Metabolite levels in gem1, vps27 and double-deletion Saccharomyces cerevisiae with concanamycin A in leucine-supplemented SD medium

Wild-type yeast and mutants lacking GEM1, VPS27 or both were grown in synthetic defined medium with extra leucine and treated with DMSO or concanamycin A, and metabolites were profiled by GC-QTOF. Gem1 is a mitochondrial GTPase required to form mitochondrial-derived compartments, which remove nutrient carriers from mitochondria. Vps27 is an ESCRT-0 subunit needed for the multivesicular body pathway that clears transporters from the plasma membrane. Concanamycin A blocks the vacuolar V-ATPase and so prevents vacuolar amino acid storage.

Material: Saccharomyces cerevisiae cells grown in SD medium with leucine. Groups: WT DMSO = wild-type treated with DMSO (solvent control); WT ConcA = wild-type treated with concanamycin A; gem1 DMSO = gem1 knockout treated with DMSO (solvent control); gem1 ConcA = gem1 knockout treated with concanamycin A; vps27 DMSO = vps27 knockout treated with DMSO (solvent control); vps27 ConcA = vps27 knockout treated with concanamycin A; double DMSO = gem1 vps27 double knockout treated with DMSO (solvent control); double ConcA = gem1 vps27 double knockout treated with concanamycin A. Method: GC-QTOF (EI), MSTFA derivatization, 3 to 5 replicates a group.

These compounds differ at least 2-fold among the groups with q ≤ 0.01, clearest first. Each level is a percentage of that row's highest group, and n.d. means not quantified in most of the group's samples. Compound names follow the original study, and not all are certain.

Molecule	WT DMSO	WT ConcA	gem1 DMSO	gem1 ConcA	vps27 DMSO	vps27 ConcA	double DMSO	double ConcA
Inosine	42	9	59	20	100	11	87	34
Citric acid	33	20	100	65	47	27	83	95
Putrescine	17	29	3	15	7	100	3	27
Malic acid	62	100	64	38	45	68	29	35
Ornithine	68	10	53	25	54	22	100	47
Urea	21	40	19	24	50	100	37	66
Aspartic acid	22	29	55	34	61	64	94	100
Hypoxanthine	100	4	67	14	37	12	23	31
Fumaric acid	78	100	79	45	54	85	37	52
Threitol	30	83	41	49	51	100	47	81
Tryptophan	55	12	56	26	100	23	76	52
Proline	26	41	74	54	77	82	100	98
Palmitic acid	100	30	71	17	59	49	18	26
Alanine	36	31	53	53	64	78	81	100
Stearic acid	100	32	84	16	56	47	17	32
2-Oxoglutaric acid	55	29	58	27	100	33	52	23
Lysine	100	17	74	38	54	27	55	42
Asparagine	48	19	60	32	69	39	100	51
Disaccharide	31	49	44	46	75	88	57	100
3-Phosphoglyceric acid	71	31	79	30	100	32	73	55
Cystathionine	17	25	28	18	61	38	100	76
Ribitol	66	100	53	45	69	86	48	50
Glycerol 3-phosphate	69	57	67	32	100	37	45	47
Pyruvic acid	48	37	69	37	100	40	66	57

Inosine and lysine are lower with concanamycin A in every genotype. Aspartic acid, proline and alanine run higher in the gem1 vps27 double mutant than in wild type. Putrescine peaks in concanamycin-treated vps27 cells.